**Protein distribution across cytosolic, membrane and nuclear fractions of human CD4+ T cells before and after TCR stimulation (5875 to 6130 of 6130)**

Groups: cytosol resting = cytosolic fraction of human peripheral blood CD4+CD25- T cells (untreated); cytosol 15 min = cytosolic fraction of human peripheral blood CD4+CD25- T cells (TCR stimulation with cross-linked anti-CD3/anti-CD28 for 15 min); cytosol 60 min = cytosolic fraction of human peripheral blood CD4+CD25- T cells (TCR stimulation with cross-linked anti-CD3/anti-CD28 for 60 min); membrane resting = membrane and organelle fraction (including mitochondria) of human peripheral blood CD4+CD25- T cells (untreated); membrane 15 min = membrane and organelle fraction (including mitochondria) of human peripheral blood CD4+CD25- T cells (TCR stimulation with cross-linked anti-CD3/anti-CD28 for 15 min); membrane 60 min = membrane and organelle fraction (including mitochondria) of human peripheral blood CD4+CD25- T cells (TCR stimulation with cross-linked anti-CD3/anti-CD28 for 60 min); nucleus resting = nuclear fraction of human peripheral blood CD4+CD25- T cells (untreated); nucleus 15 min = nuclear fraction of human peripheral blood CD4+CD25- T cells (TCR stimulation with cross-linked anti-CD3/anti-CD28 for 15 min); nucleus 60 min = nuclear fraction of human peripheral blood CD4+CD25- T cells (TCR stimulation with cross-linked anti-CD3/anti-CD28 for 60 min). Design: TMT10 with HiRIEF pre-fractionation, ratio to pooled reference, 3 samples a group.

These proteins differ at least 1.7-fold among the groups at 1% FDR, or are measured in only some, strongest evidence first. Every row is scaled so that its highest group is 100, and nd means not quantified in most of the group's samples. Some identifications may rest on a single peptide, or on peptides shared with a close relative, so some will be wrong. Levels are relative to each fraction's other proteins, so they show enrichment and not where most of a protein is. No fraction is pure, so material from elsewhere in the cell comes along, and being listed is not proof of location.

gene,accession,protein_name,cytosol resting,cytosol 15 min,cytosol 60 min,membrane resting,membrane 15 min,membrane 60 min,nucleus resting,nucleus 15 min,nucleus 60 min
BASP1,P80723,Brain acid soluble protein 1,60,60,53,98,100,91,44,44,61
ZSCAN26,ENSP00000479314.1,zinc finger and SCAN domain containing 26,53,56,58,83,82,88,85,100,94
CA2,P00918,Carbonic anhydrase 2,97,100,91,37,30,30,34,41,84
PLCB3,Q01970,"1-phosphatidylinositol 4,5-bisphosphate phosphodiesterase beta-3",94,100,96,52,51,48,57,55,76
TNKS1BP1,Q9C0C2,182 kDa tankyrase-1-binding protein,100,91,98,57,58,50,42,42,55
TUSC2,O75896,Tumor suppressor candidate 2,88,100,77,60,42,45,43,45,50
COMMD5,Q9GZQ3,COMM domain-containing protein 5,100,85,83,45,42,45,33,38,38
TMEM102,Q8N9M5,Transmembrane protein 102,88,96,100,51,49,49,46,44,55
STAU2,ENSP00000429005.1,staufen double-stranded RNA binding protein 2,66,72,69,45,52,48,81,83,100
TJP3,O95049,Tight junction protein ZO-3,64,86,72,40,42,33,90,77,100
ZKSCAN4,Q969J2,Zinc finger protein with KRAB and SCAN domains 4,55,46,41,52,57,59,100,96,97
RABGAP1L,Q5R372,Rab GTPase-activating protein 1-like,97,100,94,36,37,35,40,40,44
FAM8A1,Q9UBU6,Protein FAM8A1,29,46,44,99,84,100,69,81,87
GPSM3,ENSP00000431348.1,G-protein signaling modulator 3,82,75,89,100,76,95,54,61,58
DUS1L,Q6P1R4,tRNA-dihydrouridine(16/17) synthase [NAD(P)(+)]-like,100,98,96,57,64,63,46,42,55
GDAP2,Q9NXN4,Ganglioside-induced differentiation-associated protein 2,86,83,100,94,88,82,42,45,48
CEP135,Q66GS9,Centrosomal protein of 135 kDa,93,92,96,52,58,52,80,100,94
SNX25,Q9H3E2,Sorting nexin-25,56,62,56,96,87,100,58,59,62
TMEM94,Q12767,Transmembrane protein 94,57,47,70,99,93,100,76,77,100
CTBP1,Q13363,C-terminal-binding protein 1,100,97,97,70,71,69,56,51,68
ADGRG1,ENSP00000456238.1,adhesion G protein-coupled receptor G1,46,38,34,73,84,100,51,51,91
CCDC69,A6NI79,Coiled-coil domain-containing protein 69,50,56,53,88,100,97,92,78,89
TIFA,Q96CG3,TRAF-interacting protein with FHA domain-containing protein A,70,68,66,42,48,37,84,70,100
RPL29,P47914,Large ribosomal subunit protein eL29,94,98,100,61,52,50,54,49,57
SMIM8,Q96KF7,Small integral membrane protein 8,27,26,28,81,86,100,61,57,47
KLHDC4,Q8TBB5,Kelch domain-containing protein 4,90,98,100,49,43,42,38,45,40
ARL5A,Q9Y689,ADP-ribosylation factor-like protein 5A,87,100,90,84,80,84,49,54,55
HEATR6,Q6AI08,HEAT repeat-containing protein 6,79,96,100,33,39,43,30,52,69
NAA20,P61599,N-alpha-acetyltransferase 20,88,100,100,58,61,56,43,50,55
LDB1,ENSP00000392466.1,LIM domain binding 1,81,86,95,100,92,97,56,58,55
LRCH1,Q9Y2L9,Leucine-rich repeat and calponin homology domain-containing protein 1,58,55,55,55,51,52,70,71,100
HSPA8,ENSP00000432884.1,heat shock protein family A (Hsp70) member 8,55,45,58,95,100,67,83,98,85
KLF16,Q9BXK1,Krueppel-like factor 16,31,33,30,84,74,77,100,82,99
EMC6,Q9BV81,ER membrane protein complex subunit 6,79,93,100,90,89,98,54,56,46
APCS,P02743,Serum amyloid P-component,53,48,39,55,44,36,88,67,100
TNIP2,Q8NFZ5,TNFAIP3-interacting protein 2,96,100,92,60,61,58,59,53,57
SMUG1,Q53HV7,Single-strand selective monofunctional uracil DNA glycosylase,59,60,62,34,45,36,77,50,100
KIAA0040,Q15053,Uncharacterized protein KIAA0040,46,50,53,82,84,100,55,62,68
PSMA4,ENSP00000452936.1,proteasome subunit alpha 4,78,84,100,91,59,76,38,43,50
CHMP1B,Q7LBR1,Charged multivesicular body protein 1b,100,95,94,79,74,79,66,55,59
ERICH1,Q86X53,Glutamate-rich protein 1,52,46,46,58,61,61,77,60,100
TLK1,Q9UKI8,Serine/threonine-protein kinase tousled-like 1,89,85,100,94,87,90,59,61,48
TBL1X,ENSP00000217964.7,transducin (beta)-like 1X-linked,54,49,61,66,68,69,88,84,100
RBFA,Q8N0V3,"Putative ribosome-binding factor A, mitochondrial",46,56,45,88,84,100,84,93,93
ZNF579,Q8NAF0,Zinc finger protein 579,58,56,55,89,92,96,93,98,100
TMEM9B,Q9NQ34,Transmembrane protein 9B,42,42,38,89,94,100,78,85,98
SACS,Q9NZJ4,Sacsin,100,93,94,54,45,44,50,46,46
LTB,Q06643,Lymphotoxin-beta,49,50,44,83,84,100,43,51,34
FAM117A,Q9C073,Protein FAM117A,98,100,93,62,57,56,60,55,64
TNFRSF10A,ENSP00000480778.1,tumor necrosis factor receptor superfamily member 10a,52,54,50,84,87,100,59,51,44
BLOC1S4,Q9NUP1,Biogenesis of lysosome-related organelles complex 1 subunit 4,100,100,84,44,41,41,64,57,89
NME3,Q13232,Nucleoside diphosphate kinase 3,80,86,80,100,94,98,63,56,58
DCP1B,Q8IZD4,mRNA-decapping enzyme 1B,88,94,94,56,60,61,84,75,100
KATNAL2,ENSP00000466302.1,katanin catalytic subunit A1 like 2,83,77,100,73,56,57,38,36,62
MCM6,Q14566,DNA replication licensing factor MCM6,99,100,96,84,82,89,54,68,59
DFFB,O76075,DNA fragmentation factor subunit beta,100,92,100,58,61,61,47,47,57
MED28,Q9H204,Mediator of RNA polymerase II transcription subunit 28,50,47,49,58,58,59,100,70,95
HMOX1,ENSP00000413316.1,heme oxygenase 1,56,43,47,90,84,100,71,63,97
PRKRIP1,Q9H875,PRKR-interacting protein 1,65,56,61,90,90,83,100,84,97
SPRYD3,Q8NCJ5,SPRY domain-containing protein 3,98,95,100,60,67,66,52,60,51
ZBTB43,O43298,Zinc finger and BTB domain-containing protein 43,36,36,35,38,36,38,83,93,100
YBX1,P67809,Y-box-binding protein 1,100,97,94,74,73,81,58,56,59
POFUT1,Q9H488,GDP-fucose protein O-fucosyltransferase 1,53,57,53,94,95,100,60,61,61
ANKRD27,Q96NW4,Ankyrin repeat domain-containing protein 27,97,100,98,87,86,79,69,54,53
HAUS8,Q9BT25,HAUS augmin-like complex subunit 8,99,91,100,55,58,53,62,67,83
MFN1,Q8IWA4,Mitofusin-1,60,68,51,93,91,100,62,57,48
PURA,Q00577,Transcriptional activator protein Pur-alpha,100,100,100,62,55,60,75,68,95
TCEA2,ENSP00000416026.1,transcription elongation factor A2,48,51,48,45,45,46,75,90,100
CNOT2,Q9NZN8,CCR4-NOT transcription complex subunit 2,89,100,93,71,67,71,60,55,57
APOE,P02649,Apolipoprotein E,39,36,39,40,32,30,57,42,100
WDR45B,Q5MNZ6,WD repeat domain phosphoinositide-interacting protein 3,100,86,97,69,52,55,37,36,46
RNF145,Q96MT1,RING finger protein 145,36,35,32,91,93,100,75,66,86
C1orf21,Q9H246,Uncharacterized protein C1orf21,65,68,74,93,90,100,61,62,44
CDC42BPB,Q9Y5S2,Serine/threonine-protein kinase MRCK beta,98,100,98,69,65,73,48,47,53
RHOF,Q9HBH0,Rho-related GTP-binding protein RhoF,58,62,61,89,88,100,56,61,54
CRYBG3,Q68DQ2,Very large A-kinase anchor protein,100,97,87,74,78,76,66,49,55
ITFG2,Q969R8,KICSTOR complex protein ITFG2,83,97,100,47,51,48,79,72,68
GMEB2,ENSP00000359086.1,glucocorticoid modulatory element binding protein 2,49,54,58,76,80,85,87,82,100
LUM,P51884,Lumican,49,46,48,41,31,38,63,65,100
MED30,Q96HR3,Mediator of RNA polymerase II transcription subunit 30,36,41,43,48,47,71,88,91,100
RBM38,Q9H0Z9,RNA-binding protein 38,98,95,100,72,71,72,53,57,58
SWI5,ENSP00000411469.2,SWI5 homologous recombination repair protein,95,79,100,71,79,78,56,52,55
GNPTAB,Q3T906,N-acetylglucosamine-1-phosphotransferase subunits alpha/beta,42,50,48,87,92,100,55,60,49
ARNT,P27540,Aryl hydrocarbon receptor nuclear translocator,87,87,88,55,55,53,80,76,100
PIGO,Q8TEQ8,"GPI ethanolamine phosphate transferase 3, catalytic subunit",49,52,51,98,91,100,40,40,44
CERK,Q8TCT0,Ceramide kinase,50,47,47,77,69,71,81,76,100
PSMB7,Q99436,Proteasome subunit beta type-7,99,100,93,56,61,51,44,39,76
IGSF8,Q969P0,Immunoglobulin superfamily member 8,57,59,55,89,95,100,68,69,74
GUK1,Q16774,Guanylate kinase,72,75,69,100,93,82,41,57,72
HINT3,Q9NQE9,Adenosine 5'-monophosphoramidase HINT3,98,98,100,88,89,92,48,45,42
EFHD2,Q96C19,EF-hand domain-containing protein D2,76,68,65,50,50,49,81,99,100
AGGF1,Q8N302,Angiogenic factor with G patch and FHA domains 1,50,50,60,87,89,100,80,87,82
AP3S1,Q92572,AP-3 complex subunit sigma-1,95,96,100,61,62,62,51,48,64
SFR1,Q86XK3,Swi5-dependent recombination DNA repair protein 1 homolog,100,86,86,68,70,68,41,49,59
ASCC1,Q8N9N2,Activating signal cointegrator 1 complex subunit 1,93,90,100,50,54,47,66,48,63
TRMT1,Q9NXH9,tRNA (guanine(26)-N(2))-dimethyltransferase,97,96,100,75,72,71,66,56,62
NFATC3,Q12968,"Nuclear factor of activated T-cells, cytoplasmic 3",100,86,71,40,42,54,48,55,66
RBMS1,ENSP00000386347.1,RNA binding motif single stranded interacting protein 1,93,84,100,59,57,61,74,75,83
GFOD2,Q3B7J2,Glucose-fructose oxidoreductase domain-containing protein 2,100,100,93,68,58,61,56,58,75
GALC,P54803,Galactocerebrosidase,89,100,95,89,75,87,52,52,62
IFI35,P80217,Interferon-induced 35 kDa protein,100,96,89,58,55,54,64,63,74
TMEM161B,ENSP00000421498.1,transmembrane protein 161B,43,37,47,87,99,100,70,58,58
NRAS,P01111,GTPase NRas,42,41,40,97,87,100,48,43,41
TAX1BP1,Q86VP1,Tax1-binding protein 1,100,100,94,73,75,82,56,56,78
DTD2,Q96FN9,D-aminoacyl-tRNA deacylase 2,81,77,100,46,45,41,39,39,52
CR1,P17927,Complement receptor type 1,49,46,51,80,100,90,98,77,95
DDHD2,O94830,Triacylglycerol hydrolase DDHD2,97,100,97,51,52,46,40,48,57
MKL1,ENSP00000379861.3,megakaryoblastic leukemia (translocation) 1,100,93,77,42,51,48,50,38,45
ZSWIM8,ENSP00000387828.2,zinc finger SWIM-type containing 8,94,86,100,35,40,39,43,49,60
SDK2,Q58EX2,Protein sidekick-2,49,52,49,98,100,92,67,61,73
ARB2A,Q8WUF8,Cotranscriptional regulator ARB2A,67,66,69,55,56,58,80,72,100
ENSP00000443164.2,ENSP00000443164.2,selenoprotein K,51,46,46,100,84,94,73,78,74
LSR,Q86X29,Lipolysis-stimulated lipoprotein receptor,48,50,51,90,87,100,61,61,80
USP22,Q9UPT9,Ubiquitin carboxyl-terminal hydrolase 22,52,58,58,53,53,63,100,98,98
VCF1,Q969W3,Protein VCF1,47,48,45,68,78,76,100,71,84
MYO9B,ENSP00000471367.1,myosin IXB,100,99,90,65,68,63,59,55,60
UBE4A,Q14139,Ubiquitin conjugation factor E4 A,79,80,84,100,94,97,64,57,58
PIGG,ENSP00000424619.1,phosphatidylinositol glycan anchor biosynthesis class G,45,51,46,89,94,100,52,53,45
TRPT1,Q86TN4,tRNA 2'-phosphotransferase 1,68,81,73,55,51,49,66,65,100
WBP4,O75554,WW domain-binding protein 4,60,59,57,72,70,76,89,88,100
SLC39A6,Q13433,Zinc transporter ZIP6,63,55,61,97,100,99,39,37,48
ARHGEF11,O15085,Rho guanine nucleotide exchange factor 11,92,100,96,53,59,52,51,54,53
SEMA4C,Q9C0C4,Semaphorin-4C,51,55,51,83,81,99,79,71,100
BBS9,Q3SYG4,Protein PTHB1,100,95,97,49,40,40,48,50,64
RANBP10,Q6VN20,Ran-binding protein 10,57,54,61,70,78,78,100,75,96
KPNA2,P52292,Importin subunit alpha-1,82,83,90,50,51,49,64,72,100
PATL1,Q86TB9,Protein PAT1 homolog 1,96,99,89,57,59,58,72,77,100
P3H1,Q32P28,Prolyl 3-hydroxylase 1,58,58,52,91,100,97,90,79,92
PLEKHA5,Q9HAU0,Pleckstrin homology domain-containing family A member 5,97,100,98,57,61,57,71,60,93
LENG1,Q96BZ8,Leukocyte receptor cluster member 1,65,58,64,100,95,95,84,78,82
TOR4A,Q9NXH8,Torsin-4A,42,45,33,73,72,82,89,97,100
GMPPA,Q96IJ6,Mannose-1-phosphate guanylyltransferase regulatory subunit alpha,95,100,97,49,47,46,54,47,52
FLT3LG,P49771,Fms-related tyrosine kinase 3 ligand,42,51,46,91,88,100,60,56,60
ZNF771,Q7L3S4,Zinc finger protein 771,49,52,43,59,61,64,69,65,100
TCF3,ENSP00000466952.2,transcription factor 3,39,39,53,64,66,82,89,100,99
SIAH1,Q8IUQ4,E3 ubiquitin-protein ligase SIAH1,91,100,94,43,36,38,56,35,42
SECISBP2,Q96T21,Selenocysteine insertion sequence-binding protein 2,99,97,89,57,54,55,73,70,100
FUS,P35637,RNA-binding protein FUS,58,53,52,64,60,65,90,88,100
RHOB,P62745,Rho-related GTP-binding protein RhoB,63,57,64,96,94,100,45,52,86
CNTRL,ENSP00000238341.5,centriolin,89,80,83,49,53,50,75,100,59
CEP20,Q96NB1,Centrosomal protein 20,57,68,57,71,79,80,79,63,100
G3BP2,Q9UN86,Ras GTPase-activating protein-binding protein 2,100,97,97,61,57,69,66,65,81
F8A1,P23610,40-kDa huntingtin-associated protein,91,97,100,56,52,54,47,46,56
NMI,Q13287,N-myc-interactor,97,96,100,58,55,57,62,57,79
TLNRD1,Q9H1K6,Talin rod domain-containing protein 1,58,67,59,95,95,100,43,51,39
TDG,ENSP00000439825.1,thymine DNA glycosylase,66,64,56,62,61,61,100,66,100
SMN1,Q16637,Survival motor neuron protein,42,47,53,95,76,100,76,72,57
PPP1R37,O75864,Protein phosphatase 1 regulatory subunit 37,100,94,94,51,43,43,74,44,99
KLF13,ENSP00000481494.1,Kruppel like factor 13,54,54,61,72,68,81,84,100,100
TMEM115,Q12893,Transmembrane protein 115,50,49,50,97,94,100,63,52,48
POGLUT2,Q6UW63,Protein O-glucosyltransferase 2,100,94,100,72,67,71,44,39,55
MTMR2,Q13614,"Phosphatidylinositol-3,5-bisphosphate 3-phosphatase MTMR2",93,89,100,48,51,44,36,48,49
FAM98A,Q8NCA5,Protein FAM98A,86,98,100,53,52,50,58,59,71
ST3GAL1,ENSP00000414073.1,"ST3 beta-galactoside alpha-2,3-sialyltransferase 1",42,37,42,81,94,100,96,68,87
NEK4,P51957,Serine/threonine-protein kinase Nek4,87,100,91,55,53,48,49,62,62
MED11,Q9P086,Mediator of RNA polymerase II transcription subunit 11,53,50,53,45,48,47,99,84,100
TRIM32,Q13049,E3 ubiquitin-protein ligase TRIM32,71,64,72,96,95,100,66,57,59
PPP1CA,P62136,Serine/threonine-protein phosphatase PP1-alpha catalytic subunit,73,72,69,56,56,59,81,75,100
SEC24B,O95487,Protein transport protein Sec24B,97,95,100,71,67,75,60,57,57
GCFC2,P16383,Intron Large complex component GCFC2,100,92,94,61,58,56,53,49,68
KRIT1,O00522,Krev interaction trapped protein 1,76,72,72,87,91,100,53,61,64
ZNF696,Q9H7X3,Zinc finger protein 696,49,51,48,37,47,52,100,61,72
PTK2,ENSP00000429170.1,protein tyrosine kinase 2,79,100,87,52,44,59,42,39,54
NUMB,P49757,Protein numb homolog,58,68,68,100,90,94,81,76,81
AKT1S1,Q96B36,Proline-rich AKT1 substrate 1,98,91,100,64,60,66,41,43,44
WDR13,Q9H1Z4,WD repeat-containing protein 13,81,89,100,84,78,76,60,57,65
AP5S1,ENSP00000246041.2,adaptor related protein complex 5 sigma 1 subunit,100,97,96,45,40,49,54,40,44
YJU2,Q9BW85,Splicing factor YJU2,71,65,66,49,49,53,77,68,100
SLAIN1,Q8ND83,SLAIN motif-containing protein 1,86,86,85,44,48,44,87,56,100
AP1AR,Q63HQ0,AP-1 complex-associated regulatory protein,53,46,50,94,88,100,58,56,65
METAP1D,Q6UB28,"Methionine aminopeptidase 1D, mitochondrial",48,44,42,93,87,100,52,45,55
TNK2,Q07912,Activated CDC42 kinase 1,96,80,93,82,93,100,50,42,56
PSMB6,P28072,Proteasome subunit beta type-6,85,91,93,82,70,60,41,49,100
LSM14B,Q9BX40,Protein LSM14 homolog B,65,70,62,56,61,58,96,84,100
C15orf39,Q6ZRI6,Uncharacterized protein C15orf39,49,45,48,60,74,65,67,77,100
R3HCC1L,ENSP00000298999.3,R3H domain and coiled-coil containing 1 like,82,90,100,51,55,55,54,49,52
FOXJ3,Q9UPW0,Forkhead box protein J3,55,52,63,99,91,100,78,78,87
DGKZ,Q13574,Diacylglycerol kinase zeta,91,100,83,49,52,50,61,60,56
SH3KBP1,Q96B97,SH3 domain-containing kinase-binding protein 1,90,100,94,61,52,49,65,60,59
FXR2,P51116,RNA-binding protein FXR2,61,55,57,67,66,72,89,100,99
MTHFSD,Q2M296,Methenyltetrahydrofolate synthase domain-containing protein,100,87,84,51,52,50,70,55,63
NARF,Q9UHQ1,Nuclear prelamin A recognition factor,100,98,100,62,63,66,64,44,59
ITPKB,P27987,Inositol-trisphosphate 3-kinase B,75,71,72,53,52,54,70,89,100
BAG4,O95429,BAG family molecular chaperone regulator 4,100,97,100,68,69,73,64,55,57
STK11IP,Q8N1F8,Serine/threonine-protein kinase 11-interacting protein,56,59,59,95,100,93,65,64,93
CLK2,ENSP00000347759.4,CDC like kinase 2,48,50,49,66,72,83,100,78,91
GAN,ENSP00000476795.1,gigaxonin,86,93,89,61,61,51,41,38,100
YTHDF2,Q9Y5A9,YTH domain-containing family protein 2,93,100,99,64,62,65,63,51,60
TRBV19,A0A075B6N1,T cell receptor beta variable 19,48,47,51,100,90,90,63,56,79
CASD1,ENSP00000396261.1,CAS1 domain containing 1,58,59,42,100,86,92,72,88,98
ZNF428,Q96B54,Zinc finger protein 428,92,100,93,53,52,50,48,46,65
SNAPC3,Q92966,snRNA-activating protein complex subunit 3,56,60,58,47,60,54,72,74,100
TRBC1,ENSP00000487742.1,T cell receptor beta constant 1,45,49,49,100,89,96,62,53,69
CAPN15,O75808,Calpain-15,95,100,88,56,53,59,42,51,42
RWDD4,ENSP00000332177.9,RWD domain containing 4,91,95,100,45,47,46,57,43,69
IL32,P24001,Interleukin-32,98,93,100,81,75,76,66,56,56
TNFAIP8L2,Q6P589,Tumor necrosis factor alpha-induced protein 8-like protein 2,96,100,100,89,83,89,72,57,60
UCK1,Q9HA47,Uridine-cytidine kinase 1,100,89,100,79,76,74,58,55,77
TXNIP,Q9H3M7,Thioredoxin-interacting protein,86,76,57,76,80,100,53,57,54
FOXK2,Q01167,Forkhead box protein K2,64,51,47,65,65,63,72,72,100
PIK3C2A,O00443,Phosphatidylinositol 4-phosphate 3-kinase C2 domain-containing subunit alpha,100,92,84,79,83,85,69,57,60
SDE2,Q6IQ49,Splicing regulator SDE2,66,60,54,81,86,88,99,99,100
CCDC88A,ENSP00000404431.2,coiled-coil domain containing 88A,91,100,83,53,69,67,55,44,57
TSEN54,Q7Z6J9,tRNA-splicing endonuclease subunit Sen54,97,96,91,93,95,100,63,58,55
CCSER2,Q9H7U1,Serine-rich coiled-coil domain-containing protein 2,91,100,85,57,61,44,65,54,67
NAGPA,Q9UK23,N-acetylglucosamine-1-phosphodiester alpha-N-acetylglucosaminidase,82,89,71,86,86,100,56,50,52
AMIGO1,Q86WK6,Amphoterin-induced protein 1,60,54,59,94,94,100,68,54,73
TRAC,ENSP00000490364.1,T-cell receptor alpha constant,57,59,59,94,92,100,74,72,74
ZNF706,Q9Y5V0,Zinc finger protein 706,74,70,74,62,57,62,100,72,98
HELZ2,ENSP00000417401.1,helicase with zinc finger 2,91,100,92,57,59,63,61,58,79
STX10,ENSP00000464943.1,syntaxin 10,60,58,59,100,95,98,50,65,43
PLEC,Q15149,Plectin,98,100,94,56,62,59,81,81,82
TC2N,Q8N9U0,Tandem C2 domains nuclear protein,47,65,48,87,86,100,64,63,61
CALU,O43852,Calumenin,54,58,61,95,90,98,71,72,100
RTF2,Q9BY42,Replication termination factor 2,95,100,94,52,56,58,68,56,62
DAGLB,Q8NCG7,Diacylglycerol lipase-beta,61,58,62,100,83,83,66,57,75
MID2,Q9UJV3,Probable E3 ubiquitin-protein ligase MID2,88,100,87,52,50,47,52,53,57
DMXL1,Q9Y485,DmX-like protein 1,91,98,100,86,86,88,55,60,57
GNAI1,P63096,Guanine nucleotide-binding protein G(i) subunit alpha-1,73,65,70,84,80,100,57,52,68
ALDH7A1,ENSP00000489895.1,aldehyde dehydrogenase 7 family member A1,64,66,63,87,100,100,55,47,52
APP,ENSP00000398879.2,amyloid beta precursor protein,60,53,63,91,86,97,78,64,100
EIF4EBP1,Q13541,Eukaryotic translation initiation factor 4E-binding protein 1,100,96,86,61,67,65,58,54,83
KLC1,Q07866,Kinesin light chain 1,100,94,90,58,54,46,57,67,82
RBM33,ENSP00000376514.3,RNA binding motif protein 33,57,69,64,96,91,100,88,79,89
RANBP6,O60518,Ran-binding protein 6,74,75,69,99,93,100,55,60,76
NFAT5,O94916,Nuclear factor of activated T-cells 5,63,60,67,52,45,57,87,84,100
ANO9,A1A5B4,Anoctamin-9,63,72,58,100,92,89,56,67,51
HAUS2,Q9NVX0,HAUS augmin-like complex subunit 2,91,100,92,52,55,49,60,53,62
HSBP1,O75506,Heat shock factor-binding protein 1,69,78,86,95,95,100,57,59,51
FRMD8,Q9BZ67,FERM domain-containing protein 8,74,76,78,99,100,99,71,55,75
PELI1,Q96FA3,E3 ubiquitin-protein ligase pellino homolog 1,65,66,70,52,57,56,85,62,100
PIBF1,ENSP00000478697.1,progesterone immunomodulatory binding factor 1,72,80,74,55,63,55,87,87,100
BCL9,O00512,B-cell CLL/lymphoma 9 protein,62,82,83,96,89,100,66,54,53
APBA2,Q99767,Amyloid-beta A4 precursor protein-binding family A member 2,93,100,99,59,59,57,55,51,67
PTPN4,P29074,Tyrosine-protein phosphatase non-receptor type 4,100,82,95,84,83,78,53,67,89
NCAPD2,Q15021,Condensin complex subunit 1,74,69,62,47,50,49,58,89,100
KIF16B,ENSP00000489838.1,kinesin family member 16B,97,100,94,57,57,59,72,67,95
CROCC,Q5TZA2,Rootletin,93,100,97,61,57,54,76,83,85
USP12,O75317,Ubiquitin carboxyl-terminal hydrolase 12,56,54,57,71,72,70,100,84,94
ABL2,P42684,Tyrosine-protein kinase ABL2,91,94,100,66,71,85,66,58,57
ACLY,P53396,ATP-citrate synthase,83,100,92,58,55,54,56,58,61
AKNA,Q7Z591,Microtubule organization protein AKNA,63,61,62,54,59,65,82,100,76
POP7,ENSP00000387814.1,"POP7 homolog, ribonuclease P/MRP subunit",61,60,56,55,61,49,100,84,95
SLC25A42,Q86VD7,Mitochondrial coenzyme A transporter SLC25A42,51,62,52,89,87,100,67,70,65
NOTCH1,ENSP00000277541.6,notch 1,63,62,51,81,83,85,82,80,100
LAMP2,P13473,Lysosome-associated membrane glycoprotein 2,57,54,51,96,92,100,88,65,91
RNF41,ENSP00000449575.1,ring finger protein 41,88,82,84,53,61,52,100,56,78
TUBGCP4,Q9UGJ1,Gamma-tubulin complex component 4,80,81,90,52,56,52,72,78,100
ERCC8,ENSP00000265038.5,"ERCC excision repair 8, CSA ubiquitin ligase complex subunit",99,100,92,71,79,85,66,66,53
STXBP1,ENSP00000489762.1,syntaxin binding protein 1,97,93,100,69,69,67,51,60,59
GPX7,Q96SL4,Glutathione peroxidase 7,53,58,57,93,82,100,62,57,78
WWOX,Q9NZC7,WW domain-containing oxidoreductase,57,57,57,90,84,100,71,61,59
PLEKHA3,Q9HB20,Pleckstrin homology domain-containing family A member 3,61,62,78,100,100,83,75,57,71
LIPE,Q05469,Hormone-sensitive lipase,91,100,100,58,60,63,57,64,84
PARP8,Q8N3A8,Protein mono-ADP-ribosyltransferase PARP8,84,88,100,84,84,74,70,57,85
ZNF414,Q96IQ9,Zinc finger protein 414,64,66,66,79,91,100,58,60,57